**Protein levels in Escherichia coli exposed to boron nitride nanosheets, silver nanoparticles, ampicillin or another nanomaterial**

Escherichia coli cultures were exposed to two-dimensional boron nitride nanosheets, silver nanoparticles, ampicillin or a second nanomaterial abbreviated CNF, alongside two untreated controls, and whole-cell lysates were profiled. Boron nitride nanosheets are proposed to bind surface proteins involved in cell division, such as FtsP, EnvC and TolB, and so impair constriction of the Z-ring. Silver acts largely through its ions, which bind thiols and disturb metal handling. Ampicillin blocks the penicillin-binding proteins that build the cell wall.

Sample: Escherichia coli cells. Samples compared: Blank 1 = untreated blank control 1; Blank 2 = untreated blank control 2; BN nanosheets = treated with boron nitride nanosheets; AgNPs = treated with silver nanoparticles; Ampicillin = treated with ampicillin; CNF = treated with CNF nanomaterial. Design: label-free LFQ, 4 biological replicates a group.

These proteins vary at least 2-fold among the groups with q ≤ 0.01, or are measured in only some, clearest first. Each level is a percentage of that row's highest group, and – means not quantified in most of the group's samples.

rplT: Blank 1 = 83, Blank 2 = 91, BN nanosheets = 3, AgNPs = 65, Ampicillin = 100, CNF = 83; copA: Blank 1 = 7, Blank 2 = 8, BN nanosheets = 9, AgNPs = 100, Ampicillin = 9, CNF = 8; mgtA: Blank 1 = 8, Blank 2 = 8, BN nanosheets = 8, AgNPs = 100, Ampicillin = 8, CNF = 8; leuB: Blank 1 = 2, Blank 2 = 2, BN nanosheets = 3, AgNPs = 100, Ampicillin = –, CNF = 3; rplU: Blank 1 = 95, Blank 2 = 93, BN nanosheets = 16, AgNPs = 78, Ampicillin = 100, CNF = 91; ugd: Blank 1 = –, Blank 2 = –, BN nanosheets = –, AgNPs = 100, Ampicillin = 1, CNF = –; trpC: Blank 1 = 6, Blank 2 = 4, BN nanosheets = 4, AgNPs = 100, Ampicillin = 3, CNF = 3; cueO: Blank 1 = 13, Blank 2 = 13, BN nanosheets = 14, AgNPs = 100, Ampicillin = 14, CNF = 13; degP: Blank 1 = 29, Blank 2 = 30, BN nanosheets = 30, AgNPs = 100, Ampicillin = 28, CNF = 28; rplB: Blank 1 = 87, Blank 2 = 90, BN nanosheets = 24, AgNPs = 86, Ampicillin = 100, CNF = 93; ycbB: Blank 1 = 97, Blank 2 = 91, BN nanosheets = 83, AgNPs = 13, Ampicillin = 88, CNF = 100; treB: Blank 1 = 10, Blank 2 = 12, BN nanosheets = 20, AgNPs = 100, Ampicillin = 18, CNF = 13; pstS: Blank 1 = 21, Blank 2 = 22, BN nanosheets = 24, AgNPs = 100, Ampicillin = 23, CNF = 24; rnr: Blank 1 = 38, Blank 2 = 53, BN nanosheets = 4, AgNPs = 100, Ampicillin = 60, CNF = 36; aceA: Blank 1 = 25, Blank 2 = 26, BN nanosheets = 26, AgNPs = 100, Ampicillin = 23, CNF = 25; narZ: Blank 1 = 11, Blank 2 = 10, BN nanosheets = 11, AgNPs = 100, Ampicillin = –, CNF = 8; yebE: Blank 1 = 21, Blank 2 = 21, BN nanosheets = 21, AgNPs = 100, Ampicillin = 21, CNF = 22; kdpD: Blank 1 = 17, Blank 2 = 16, BN nanosheets = 14, AgNPs = 100, Ampicillin = 10, CNF = 5; rne: Blank 1 = 92, Blank 2 = 88, BN nanosheets = 30, AgNPs = 100, Ampicillin = 94, CNF = 95; tcyP: Blank 1 = 85, Blank 2 = 85, BN nanosheets = 100, AgNPs = 24, Ampicillin = 97, CNF = 89.
yfiF: Blank 1 = 100, Blank 2 = 93, BN nanosheets = 14, AgNPs = 93, Ampicillin = 96, CNF = 93; argB: Blank 1 = 22, Blank 2 = 25, BN nanosheets = 23, AgNPs = 100, Ampicillin = 27, CNF = 19; potF: Blank 1 = 24, Blank 2 = 24, BN nanosheets = 20, AgNPs = 100, Ampicillin = 25, CNF = 26; kdpB: Blank 1 = 22, Blank 2 = 23, BN nanosheets = 23, AgNPs = 100, Ampicillin = 26, CNF = 25; rplO: Blank 1 = 97, Blank 2 = 100, BN nanosheets = 40, AgNPs = 82, Ampicillin = 98, CNF = 95; pssA: Blank 1 = 98, Blank 2 = 89, BN nanosheets = 36, AgNPs = 100, Ampicillin = 100, CNF = 94; kdpC: Blank 1 = 16, Blank 2 = –, BN nanosheets = 17, AgNPs = 100, Ampicillin = 13, CNF = –; ybeD: Blank 1 = –, Blank 2 = 16, BN nanosheets = 19, AgNPs = 100, Ampicillin = 19, CNF = 21; dsbG: Blank 1 = 89, Blank 2 = 95, BN nanosheets = 100, AgNPs = 37, Ampicillin = 90, CNF = 97; rhlE: Blank 1 = 97, Blank 2 = 91, BN nanosheets = 32, AgNPs = 82, Ampicillin = 100, CNF = 91; ygiB: Blank 1 = 89, Blank 2 = 100, BN nanosheets = 92, AgNPs = 32, Ampicillin = 93, CNF = 92; trpE: Blank 1 = –, Blank 2 = 16, BN nanosheets = –, AgNPs = 100, Ampicillin = –, CNF = –; spy: Blank 1 = 29, Blank 2 = 30, BN nanosheets = 39, AgNPs = 100, Ampicillin = 34, CNF = 30; zntA: Blank 1 = 31, Blank 2 = 37, BN nanosheets = 33, AgNPs = 100, Ampicillin = 39, CNF = 34; cpxP: Blank 1 = 29, Blank 2 = 28, BN nanosheets = 30, AgNPs = 100, Ampicillin = 19, CNF = 18; ybgS: Blank 1 = 24, Blank 2 = 28, BN nanosheets = 20, AgNPs = 100, Ampicillin = 22, CNF = 21; basR: Blank 1 = 30, Blank 2 = 20, BN nanosheets = 14, AgNPs = 100, Ampicillin = 12, CNF = 20; eptA: Blank 1 = 36, Blank 2 = 31, BN nanosheets = 33, AgNPs = 100, Ampicillin = 36, CNF = 35; yegP: Blank 1 = 32, Blank 2 = 32, BN nanosheets = 41, AgNPs = 100, Ampicillin = 34, CNF = 35; trpA: Blank 1 = 32, Blank 2 = 31, BN nanosheets = 31, AgNPs = 100, Ampicillin = 35, CNF = 35.
yeaY: Blank 1 = 32, Blank 2 = 45, BN nanosheets = 41, AgNPs = 100, Ampicillin = 47, CNF = 37; miaB: Blank 1 = 26, Blank 2 = 24, BN nanosheets = 29, AgNPs = 100, Ampicillin = 19, CNF = 25; erpA: Blank 1 = 38, Blank 2 = 40, BN nanosheets = 45, AgNPs = 100, Ampicillin = 33, CNF = 39; trpB: Blank 1 = 33, Blank 2 = 35, BN nanosheets = 32, AgNPs = 100, Ampicillin = 36, CNF = 37; argG: Blank 1 = 37, Blank 2 = 39, BN nanosheets = 52, AgNPs = 100, Ampicillin = 44, CNF = 44; pspA: Blank 1 = 46, Blank 2 = 45, BN nanosheets = 44, AgNPs = 100, Ampicillin = 43, CNF = 46; rpsL: Blank 1 = 82, Blank 2 = 84, BN nanosheets = 41, AgNPs = 70, Ampicillin = 100, CNF = 93; argT: Blank 1 = 76, Blank 2 = 81, BN nanosheets = 97, AgNPs = 41, Ampicillin = 100, CNF = 79; ycfJ: Blank 1 = –, Blank 2 = 29, BN nanosheets = –, AgNPs = 100, Ampicillin = –, CNF = 45; basS: Blank 1 = 45, Blank 2 = 47, BN nanosheets = 43, AgNPs = 100, Ampicillin = 45, CNF = 46; pstB: Blank 1 = 56, Blank 2 = 48, BN nanosheets = 46, AgNPs = 100, Ampicillin = 51, CNF = 47; pstC: Blank 1 = 39, Blank 2 = 38, BN nanosheets = 38, AgNPs = 100, Ampicillin = 42, CNF = –; narY: Blank 1 = 43, Blank 2 = 33, BN nanosheets = 45, AgNPs = 100, Ampicillin = 38, CNF = 34; glpC: Blank 1 = 27, Blank 2 = 27, BN nanosheets = 87, AgNPs = 100, Ampicillin = 46, CNF = 37; lexA: Blank 1 = 46, Blank 2 = 51, BN nanosheets = 48, AgNPs = 100, Ampicillin = 54, CNF = 54; osmY: Blank 1 = 45, Blank 2 = 51, BN nanosheets = 53, AgNPs = 100, Ampicillin = 49, CNF = 46; arnB: Blank 1 = 32, Blank 2 = 41, BN nanosheets = 41, AgNPs = 100, Ampicillin = 33, CNF = 36; rpmG: Blank 1 = 100, Blank 2 = 97, BN nanosheets = 49, AgNPs = 50, Ampicillin = 87, CNF = 88; aspA: Blank 1 = 52, Blank 2 = 51, BN nanosheets = 60, AgNPs = 100, Ampicillin = 47, CNF = 56; dhaK: Blank 1 = 49, Blank 2 = 46, BN nanosheets = 52, AgNPs = 100, Ampicillin = 49, CNF = 47.
rhlB: Blank 1 = 100, Blank 2 = 92, BN nanosheets = 38, AgNPs = 94, Ampicillin = 89, CNF = 88; hisD: Blank 1 = 48, Blank 2 = 49, BN nanosheets = 49, AgNPs = 100, Ampicillin = 51, CNF = 49; arnC: Blank 1 = 33, Blank 2 = 37, BN nanosheets = 28, AgNPs = 100, Ampicillin = 33, CNF = 26; pspE: Blank 1 = 80, Blank 2 = 86, BN nanosheets = 89, AgNPs = 36, Ampicillin = 84, CNF = 100; phoB: Blank 1 = 30, Blank 2 = –, BN nanosheets = –, AgNPs = 100, Ampicillin = 34, CNF = –; yoaC: Blank 1 = 27, Blank 2 = –, BN nanosheets = 43, AgNPs = 100, Ampicillin = 50, CNF = 37; fabZ: Blank 1 = 79, Blank 2 = 78, BN nanosheets = 37, AgNPs = 100, Ampicillin = 96, CNF = 75; argD: Blank 1 = 41, Blank 2 = 43, BN nanosheets = 43, AgNPs = 100, Ampicillin = 42, CNF = 47; rpmF: Blank 1 = 94, Blank 2 = 100, BN nanosheets = 44, AgNPs = 41, Ampicillin = 83, CNF = 84; yaiA: Blank 1 = 45, Blank 2 = 46, BN nanosheets = 44, AgNPs = 100, Ampicillin = 33, CNF = 54; ymdF: Blank 1 = 59, Blank 2 = 54, BN nanosheets = 43, AgNPs = 100, Ampicillin = 57, CNF = 68; cysA: Blank 1 = 48, Blank 2 = 56, BN nanosheets = 42, AgNPs = 100, Ampicillin = 44, CNF = 44; ygdR: Blank 1 = –, Blank 2 = 39, BN nanosheets = 42, AgNPs = 100, Ampicillin = 33, CNF = 46; arnA: Blank 1 = 53, Blank 2 = 48, BN nanosheets = 55, AgNPs = 100, Ampicillin = 51, CNF = 46; otsA: Blank 1 = 50, Blank 2 = 49, BN nanosheets = 51, AgNPs = 100, Ampicillin = 51, CNF = 53; kdpE: Blank 1 = 49, Blank 2 = 48, BN nanosheets = 51, AgNPs = 100, Ampicillin = –, CNF = 48; ybaY: Blank 1 = 54, Blank 2 = 55, BN nanosheets = 45, AgNPs = 100, Ampicillin = 46, CNF = 48; yohF: Blank 1 = 46, Blank 2 = 53, BN nanosheets = 46, AgNPs = 100, Ampicillin = 53, CNF = 50.

Silver-treated cells differ most: the copper-efflux ATPase CopA and the multicopper oxidase CueO, members of the Cue system that also handles silver, are several-fold higher, together with the envelope protease DegP, the SOS repressor LexA and Kdp potassium-uptake subunits. Boron nitride-treated cells instead show lower levels of a handful of ribosomal proteins (bL20, bL21, uL2) and RNA-handling enzymes (RNase R, RNase E, RhlE, YfiF). These are RNA-binding proteins, the ribosomal ones strongly basic, so loss by adsorption onto nanosheets carried into the lysate cannot be ruled out.